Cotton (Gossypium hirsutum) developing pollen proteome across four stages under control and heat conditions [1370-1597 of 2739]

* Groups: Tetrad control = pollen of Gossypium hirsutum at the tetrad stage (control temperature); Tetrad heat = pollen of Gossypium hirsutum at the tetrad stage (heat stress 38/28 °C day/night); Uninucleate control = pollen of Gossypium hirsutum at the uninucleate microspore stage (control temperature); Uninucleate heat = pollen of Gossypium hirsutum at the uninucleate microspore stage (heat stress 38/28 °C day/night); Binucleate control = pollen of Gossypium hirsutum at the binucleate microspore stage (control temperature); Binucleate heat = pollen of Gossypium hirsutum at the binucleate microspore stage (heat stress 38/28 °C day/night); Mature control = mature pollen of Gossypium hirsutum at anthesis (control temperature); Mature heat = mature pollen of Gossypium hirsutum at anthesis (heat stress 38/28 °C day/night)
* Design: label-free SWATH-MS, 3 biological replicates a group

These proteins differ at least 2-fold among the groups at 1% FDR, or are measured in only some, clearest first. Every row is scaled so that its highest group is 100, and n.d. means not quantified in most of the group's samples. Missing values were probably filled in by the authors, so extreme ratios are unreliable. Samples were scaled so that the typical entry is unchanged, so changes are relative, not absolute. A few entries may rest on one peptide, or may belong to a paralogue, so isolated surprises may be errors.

Gene or accession	Name	Tetrad control	Tetrad heat	Uninucleate control	Uninucleate heat	Binucleate control	Binucleate heat	Mature control	Mature heat
LOC107891383	Alkaline/neutral invertase	11	33	58	90	91	100	35	25
LOC107915027	Mitochondrial import inner membrane translocase subunit Tim21	95	100	56	58	44	28	31	7
A0A1U8IJ50		10	13	36	41	100	64	9	14
LOC107963915	Lactoylglutathione lyase	73	48	100	45	40	33	7	6
LOC107932490	Histone H2A	100	72	17	23	10	12	6	3
LOC107891731	alpha,alpha-trehalose-phosphate synthase (UDP-forming)	49	100	48	81	14	14	35	7
A0A1U8MBY3		11	36	100	88	68	45	90	50
LOC107926973	Superoxide dismutase copper chaperone	100	40	37	34	11	12	14	23
LOC107903432	40S ribosomal protein S8	65	100	85	59	46	39	22	17
LOC107951042	Conserved oligomeric Golgi complex subunit 4	9	35	12	30	43	22	100	100
LOC107937081	DnaJ protein ERDJ3A	14	33	17	20	15	26	100	100
LOC107948935	Histone acetyltransferase KAT6A	100	71	43	35	30	19	18	5
LOC107949645	Elongation factor Tu	100	88	39	62	26	27	23	17
LOC107896563	Probable serine protease EDA2	17	44	28	27	100	60	94	87
A0A1U8PD59		15	12	12	11	44	21	100	82
A0A1U8PJ06		100	63	88	43	19	20	27	19
LOC107924701	Large ribosomal subunit protein uL11c	100	58	32	27	23	19	15	11
LOC107908556	Ras-related protein RABD1-like	12	16	23	35	5	12	100	60
LOC107911032	GDP-mannose 4,6-dehydratase	33	23	42	29	59	63	100	94
LOC107924606	Glyceraldehyde-3-phosphate dehydrogenase	72	52	31	27	94	86	95	100
LOC107906203	Protein argonaute 4	47	100	47	90	31	26	31	16
LOC107931696	Thylakoid lumenal protein TL20.3, chloroplastic	19	9	67	24	38	37	100	31
LOC107958106	26S proteasome non-ATPase regulatory subunit 14 homolog	79	39	100	62	44	40	20	33
LOC107913117	33 kDa subunit of oxygen evolving system of photosystem II	12	25	7	58	54	2	100	72
LOC107919807	RRM domain-containing protein	100	61	39	34	19	18	32	9
A0A1U8IX03		6	4	12	12	15	21	100	89
LOC107921070	Ribosome-recycling factor, chloroplastic	100	94	20	37	28	24	15	16
A0A1U8LI54		100	82	64	66	45	20	21	15
LOC107891724	Phospholipid-transporting ATPase	15	11	8	6	25	19	73	100
A0A1U8KDF0		16	37	37	74	77	100	52	29
LOC107914659	fructokinase	84	68	100	62	60	35	13	36
A0A1U8M5F4		16	6	22	16	38	21	100	80
A0A1U8K0C8		100	60	31	40	23	19	10	8
A0A1U8N052		39	100	29	41	52	53	17	20
LOC107947269	Plastid division protein PDV1	7	11	9	12	8	36	81	100
LOC107920789	DNA replication licensing factor MCM4	47	100	6	24	9	11	11	10
LOC107947063	monodehydroascorbate reductase (NADH)	43	46	18	30	100	64	8	11
LOC107922149	Glycine-rich protein 2	100	62	91	73	60	42	22	26
LOC107952883	Succinate--CoA ligase [ADP-forming] subunit beta, mitochondrial	25	18	10	72	66	71	100	74
LOC107948782	Multiple organellar RNA editing factor 8, chloroplastic/mitochondrial	100	71	30	10	10	9	11	37
LOC107914359	Protein CURVATURE THYLAKOID 1D, chloroplastic	70	100	9	25	23	61	32	25
LOC107917818	Peptide-N4-(N-acetyl-beta- glucosaminyl)asparagine amidase A	27	18	36	34	100	53	39	40
LOC107933651	Coatomer subunit zeta	4	8	27	8	12	19	100	88
LOC107927107	Protein TIC110, chloroplastic	45	100	24	28	20	25	8	39
LOC107910566	ABC transporter B family member 11	12	3	63	30	32	22	80	100
LOC107946697	Light-harvesting complex-like protein 3 isotype 2, chloroplastic	6	8	2	3	11	18	10	100
LOC107946874	E2 ubiquitin-conjugating enzyme	100	74	78	77	42	46	26	30
A0A1U8MQT6		4	9	14	9	13	7	58	100
LOC107951411	Aspartyl protease AED3	52	28	100	3	73	16	28	10
LOC107930044	Superoxide dismutase copper chaperone	100	57	44	45	12	20	12	6
LOC107930365	dynamin GTPase	29	30	7	13	26	34	100	83
LOC107954073	THO complex subunit 4A	100	62	47	30	8	16	27	14
LOC107926441	40S ribosomal protein S17-like	100	81	29	31	24	24	27	25
accD	Acetyl-coenzyme A carboxylase carboxyl transferase subunit beta, chloroplastic	50	79	75	100	45	52	27	24
LOC107941977	ubiquitinyl hydrolase 1	17	38	30	42	63	51	100	95
LOC107904510	Hsp70-Hsp90 organizing protein 3	71	71	77	100	8	22	26	24
LOC107962152	Uncharacterized protein LOC107962152	100	86	76	30	12	10	32	16
A0A1U8NIY7		62	100	50	70	41	54	20	18
LOC107962806	Acyl-[acyl-carrier-protein] hydrolase	19	22	78	85	84	100	25	16
LOC107937945	Proteasome subunit beta	66	48	100	56	57	46	23	22
LOC107939360	26S proteasome non-ATPase regulatory subunit 1 homolog	20	70	100	94	61	67	7	20
LOC107886462	REF/SRPP-like protein At1g67360	20	23	14	44	21	100	7	5
A0A1U8K3B9		55	100	60	90	38	41	13	21
LOC107891011	Glutathione S-transferase	100	75	84	52	76	48	25	14
LOC107933661	1-deoxy-D-xylulose-5-phosphate reductoisomerase	31	25	97	100	53	60	18	12
LOC107901113	Beta-galactosidase	4	8	8	5	89	34	85	100
LOC107933571	Syntaxin-22	61	40	24	26	25	35	82	100
LOC107946517	Glycine-rich RNA-binding protein RZ1A	100	62	38	23	33	17	14	18
GhTIP2;3	Aquaporin TIP2-1	17	4	49	45	73	100	39	54
LOC107962740	Sugar transport protein 14	9	6	51	100	33	27	41	42
LOC107923369	60S acidic ribosomal protein P1	46	23	6	15	100	98	53	45
LOC107892133	glucuronokinase	14	10	57	57	91	82	100	30
LOC107927239	Uncharacterized protein isoform X1	100	49	44	46	6	7	13	13
LOC107927254	RNA helicase	100	85	31	19	10	17	20	18
LOC107945474	Uncharacterized protein	100	65	33	58	42	54	12	2
LOC121203067	LOW QUALITY PROTEIN: bifunctional protein FolD 4, chloroplastic-like	100	61	64	52	44	21	8	11
LOC107960338	26S proteasome non-ATPase regulatory subunit 1 homolog	10	73	62	87	84	66	99	100
LOC107928528	Protein FAM136A	33	7	31	19	21	32	100	43
A0A1U8I144		59	39	36	32	22	26	100	88
LOC107930439	EH domain-containing protein 2 isoform X2	42	79	64	100	18	9	12	11
LOC107921158	adenylate kinase	51	52	100	80	19	21	8	8
LOC107954295	Protein RETICULATA-RELATED 4, chloroplastic	28	52	51	100	57	83	24	14
LOC107929254	Protein AGENET DOMAIN (AGD)-CONTAINING P1	100	48	64	43	5	11	22	13
TUA8	Tubulin alpha chain	24	90	56	30	93	100	71	80
LOC107904328	Dirigent protein	100	54	72	36	51	22	5	54
LOC107895284	Uridine 5'-monophosphate synthase	10	25	72	60	84	100	61	69
LOC107958244	Thioredoxin-like protein CXXS1	64	55	72	81	98	100	36	9
LOC107962505	glutathione-specific gamma-glutamylcyclotransferase	11	27	37	26	65	62	87	100
LOC107929190	Phosphomannomutase	34	16	50	57	100	79	16	12
A0A1U8JIK3		58	49	100	90	14	32	14	16
LOC107894277	PI-PLC X domain-containing protein At5g67130	8	100	43	4	20	11	6	9
A0A1U8P3I3		7	43	55	100	96	56	26	20
LOC107957976	UDP-glucuronate decarboxylase	8	7	10	10	20	19	100	75
LOC107903109	Cell wall / vacuolar inhibitor of fructosidase 1	6	5	7	8	31	36	100	79
LOC107929602	Alpha-1,3-mannosyl-glycoprotein 2-beta-N-acetylglucosaminyltransferase	12	24	17	22	27	33	100	95
LOC107934109	EKC/KEOPS complex subunit Tprkb	100	72	59	51	32	23	10	37
A0A1U8K6G8		6	6	94	100	22	10	55	21
LOC107898631	Small ribosomal subunit biogenesis GTPase RsgA 1, mitochondrial isoform X1	66	39	92	100	14	6	11	18
atp1	ATP synthase subunit alpha	29	28	26	24	25	31	91	100
LOC107927622	glutathione transferase	68	65	100	77	76	82	26	8
LOC107957518	Calcineurin subunit B isoform X2	20	27	74	68	80	100	68	49
A0A1U8NUS7		100	69	66	47	36	27	14	11
LOC107928970	glutamate--tRNA ligase	100	91	46	49	32	36	23	29
LOC107920178	Aspartic proteinase A1	94	64	78	84	96	100	22	22
LOC107924079	Hsp70-Hsp90 organizing protein 3	76	90	81	100	36	41	24	36
LOC107945101	Isocitrate dehydrogenase [NAD] regulatory subunit 1, mitochondrial isoform X1	38	35	4	14	19	21	100	91
LOC107904869	Cinnamoyl-CoA reductase 1	31	22	82	100	49	43	16	13
LOC107934308	Phosphomannomutase	21	9	100	72	51	47	31	20
LOC107930408	Cell wall integrity protein scw1	22	13	11	3	13	12	24	100
LOC107891375	protein-tyrosine-phosphatase	19	30	36	51	55	64	89	100
LOC107909008	5-oxoprolinase-like	19	49	70	46	100	80	71	85
LOC107912887	Conserved oligomeric Golgi complex subunit 2	24	53	49	48	56	65	89	100
LOC107940446	Delta(3)-Delta(2)-enoyl-CoA isomerase	52	34	43	40	64	100	19	11
A0A1U8HID4		100	51	24	25	31	22	49	34
LOC107914223	Pentatricopeptide repeat-containing protein At4g35850, mitochondrial	82	100	80	92	67	60	12	13
LOC107953757	LOW QUALITY PROTEIN: trafficking protein particle complex II-specific subunit 120 homolog	22	70	58	75	90	100	18	28
LOC107923904	Serine/threonine-protein phosphatase 2A 65 kDa regulatory subunit A beta isoform	15	41	61	79	64	61	100	92
A0A1U8KBH4		3	7	62	6	22	25	89	100
LOC107935878	DNA-binding protein DDB_G0278111 isoform X3	100	44	64	49	42	47	17	20
LOC107947571	glucan endo-1,3-beta-D-glucosidase	58	3	100	43	4	6	15	12
A0A1U8K204		54	35	100	95	30	35	39	25
A0A1U8KD36		35	27	20	25	42	36	100	82
LOC107910916	Thioredoxin reductase	85	56	100	74	97	59	27	23
LOC107913657	Acyl-coenzyme A oxidase	14	15	22	22	71	100	38	50
LOC107929474	Uncharacterized protein	100	54	57	38	27	36	12	28
AHAS	Acetolactate synthase	100	74	38	31	32	34	25	27
LOC107908518	Major allergen Pru ar 1	100	73	63	56	20	23	20	18
LOC107934140	Zinc finger protein-like 1	12	17	13	22	32	56	100	49
LOC107909829	Thioredoxin O1, mitochondrial	100	62	27	30	27	26	34	34
LOC107955363	Glucose-1-phosphate adenylyltransferase	30	23	26	20	42	43	94	100
LOC107942356	Protein SGT1 homolog	100	88	59	50	17	9	13	15
LOC107918277	UPF0678 fatty acid-binding protein-like protein At1g79260	100	50	66	41	41	36	19	11
LOC107908893	Polyadenylate-binding protein	100	72	66	49	26	18	10	17
LOC107928882	RNA helicase	89	100	65	71	28	35	24	22
LOC107927097	Transcription initiation factor TFIID subunit 15b	100	67	14	9	9	4	17	52
LOC107937948	Two-on-two hemoglobin-3	72	46	68	57	92	100	8	25
LOC107905329	Poly [ADP-ribose] polymerase tankyrase	77	42	35	28	4	65	100	6
LOC107913078	ATPase family AAA domain-containing protein 3C	87	91	13	49	45	63	100	97
A0A1U8MPM8		100	62	64	54	24	27	21	14
LOC107912651	coproporphyrinogen oxidase	31	21	57	35	100	50	47	43
LOC107919942	Proteasome subunit beta	49	35	100	46	49	41	20	19
LOC107923386	Ras-related protein RABD2a	27	24	32	37	93	100	21	17
LOC107908087	Mitochondrial outer membrane protein porin of 36 kDa	100	63	36	22	37	39	84	82
LOC107933246	Eukaryotic translation initiation factor 3 subunit J	100	51	51	52	29	29	23	26
LOC107886698	Pyruvate dehydrogenase E1 component subunit beta	57	38	28	26	43	48	99	100
LOC107953663	phosphopyruvate hydratase	100	90	58	41	21	18	23	19
GRPL2	UDP-arabinopyranose mutase	73	38	100	83	56	36	19	9
LOC107891560	Ran-binding protein 1 homolog b	36	37	61	86	93	100	23	13
LOC107941895	Cathepsin B-like protease 3 isoform X2	35	23	88	67	100	80	35	27
LOC107898951	Thioredoxin 1	15	8	28	13	100	30	9	10
A0A1U8HQF7		100	75	46	55	29	22	16	28
LOC107894141	L-arabinokinase	13	15	27	30	59	62	96	100
LOC107915986	Uncharacterized protein At1g28695	39	100	16	42	16	35	17	11
LOC107926276	Polyadenylate-binding protein RBP45C	100	52	64	35	28	19	30	30
LOC107954103	Protein TOC75-3, chloroplastic	86	100	31	48	31	33	21	17
LOC107924631	60S ribosomal protein L9	100	74	34	34	37	29	29	13
LOC107890952	Acyl-coenzyme A oxidase 4, peroxisomal	25	36	100	97	85	98	68	60
LOC107924599	Dolichyl-diphosphooligosaccharide--protein glycosyltransferase subunit 2	16	37	18	18	19	32	89	100
LOC107943321	Universal stress protein Sll1388	14	21	26	16	40	55	88	100
LOC107889502	Probable plastid-lipid-associated protein 13, chloroplastic	100	71	71	56	49	51	24	16
LOC107891772	Syntaxin-61 isoform X1	12	12	6	12	8	27	79	100
LOC107918701	Mavicyanin	100	75	61	29	10	8	19	30
LOC107953643	Monocopper oxidase-like protein SKS1	5	3	10	15	100	34	8	11
LOC107914737	Glycine-rich RNA-binding protein 2, mitochondrial	100	53	27	20	28	25	10	13
LOC107951030	Splicing factor U2af small subunit B	100	75	35	59	12	16	12	20
A0A1U8PLJ3		100	58	49	40	34	12	11	6
LOC107951304	NifU-like protein 1, chloroplastic	100	28	33	36	53	47	9	12
LOC107912624	protein disulfide-isomerase	31	46	55	100	27	80	61	74
LOC107919478	LOW QUALITY PROTEIN: heat shock cognate protein 80	34	100	34	73	47	45	16	17
LOC107890586	Inosine triphosphate pyrophosphatase	100	57	37	32	19	11	27	25
LOC107953903	Omega-amidase, chloroplastic	49	31	71	70	100	74	33	30
LOC107937603	Rhomboid-like protein 19	4	7	6	16	17	12	61	100
LOC107920015	Mitochondrial outer membrane protein porin of 36 kDa	100	71	45	36	41	50	28	24
LOC107949225	AT-rich interactive domain-containing protein 6 isoform X2	83	100	46	37	24	20	30	33
LOC107926140	Nicotinamide-nucleotide adenylyltransferase	33	29	100	93	92	76	74	16
LOC107922575	REF/SRPP-like protein At1g67360	29	31	5	24	87	80	100	45
LOC107919948	Probable manganese-transporting ATPase PDR2	12	22	19	30	49	39	100	63
LOC107913636	Peroxidase	15	8	12	11	98	100	9	41
LOC107900620	NADH:ubiquinone reductase (non-electrogenic)	47	87	41	100	30	36	22	15
LOC107963680	Bifunctional dTDP-4-dehydrorhamnose 3,5-epimerase/dTDP-4-dehydrorhamnose reductase-like	31	23	49	67	42	62	93	100
LOC107920570	40S ribosomal protein S8	65	100	91	65	49	43	10	13
LOC107933593	Cinnamoyl-CoA reductase-like SNL6	8	7	100	50	20	21	37	22
LOC107887018	Serpin-ZX	100	66	88	73	95	54	17	17
LOC107909843	Uncharacterized protein LOC107909843	52	28	37	34	45	53	97	100
LOC107947290	phosphoglucomutase (alpha-D-glucose-1,6-bisphosphate-dependent)	30	15	13	10	64	55	95	100
LOC107906295	UDP-glycosyltransferase 87A1	16	10	12	14	100	91	21	6
LOC107949107	Small nuclear ribonucleoprotein Sm D1	100	89	65	61	53	33	31	15
LOC107887214	Uncharacterized protein	40	69	57	100	61	87	13	25
A0A1U8IPH7		16	13	82	100	26	22	6	11
LOC107942765	Coiled-coil domain-containing protein 12	100	50	38	29	19	16	7	6
LOC107926808	Uncharacterized protein	11	7	15	23	100	94	10	16
LOC107917733	Protein DJ-1 homolog B	30	33	35	49	65	84	96	100
LOC107912906	Protein-lysine N-methyltransferase LOC107912906	90	62	100	68	47	45	15	23
LOC107903355	Sulfotransferase	18	13	20	8	93	100	24	34
LOC107943456	LOW QUALITY PROTEIN: chloroplast envelope quinone oxidoreductase homolog	44	37	13	12	63	100	18	13
LOC107909030	Nicotinamidase 2	41	30	29	33	100	98	18	20
LOC107891394	Uncharacterized protein	100	75	26	45	5	11	25	15
LOC107913912	Cytochrome c oxidase subunit 5b-2, mitochondrial	59	42	28	26	34	33	100	94
LOC107934145	Cyclase-like protein 2	100	71	59	53	39	35	15	19
LOC107926855	Heat shock factor-binding protein	100	49	15	12	13	13	13	11
LOC107912909	2-hydroxyacyl-CoA lyase	34	24	100	78	82	83	24	27
LOC107948426	DNA polymerase delta small subunit	59	61	95	100	30	9	68	42
LOC107962708	Profilin	97	48	81	57	100	91	15	11
LOC107948914	NADPH-dependent aldo-keto reductase, chloroplastic	9	7	4	4	11	6	38	100
LOC107951259	Eukaryotic translation initiation factor 5A	100	69	99	74	57	51	18	17
LOC107934796	ATP synthase subunit O, mitochondrial	37	28	33	29	37	46	100	98
LOC107922925	60S ribosomal protein L8-3	14	49	13	12	24	18	100	91
LOC107960440	Ras-related protein RABA1c	68	51	100	98	55	61	17	15
LOC107930732	Uncharacterized protein isoform X1	14	46	15	31	26	46	85	100
LOC107916823	Protein decapping 5	100	60	60	37	19	20	12	13
LOC107894289	Polyadenylate-binding protein	100	70	62	59	37	35	24	17
LOC107917962	Catalase	29	26	64	61	53	47	100	98
A0A1U8JDF8		23	100	72	80	65	46	9	18
LOC107931350	Aspartate aminotransferase	27	22	23	31	37	43	100	97
LOC107920226	Methyltransferase	9	9	5	100	9	13	33	40
pldd	Phospholipase D	13	13	10	40	85	100	15	45
LOC107944500	adenine phosphoribosyltransferase	67	55	100	63	39	39	25	29
LOC107902047	Calmodulin-7	41	28	47	35	95	58	100	100
ACS2	Long-chain-fatty-acid--CoA ligase	14	18	10	32	16	14	88	100
LOC107958694	Mitochondrial amidoxime reducing component 2	76	40	59	45	100	61	18	16
LOC107909842	REF/SRPP-like protein At1g67360	3	12	6	7	15	100	13	18
LOC107920690	(+)-delta-cadinene synthase	34	100	40	52	19	20	7	33
LOC107924493	Protein transport protein SEC13 homolog B	46	25	46	34	37	32	100	97
LOC107909816	Glyceraldehyde-3-phosphate dehydrogenase	46	48	84	100	49	36	7	6
LOC107905354	Glutaredoxin-dependent peroxiredoxin	97	78	100	91	84	84	31	36
A0A1U8NZ89		47	100	13	34	17	39	16	18
A0A1U8PSF1		100	69	54	34	24	17	12	13
LOC107903690	Pyruvate dehydrogenase E1 component subunit alpha	27	26	42	37	46	56	98	100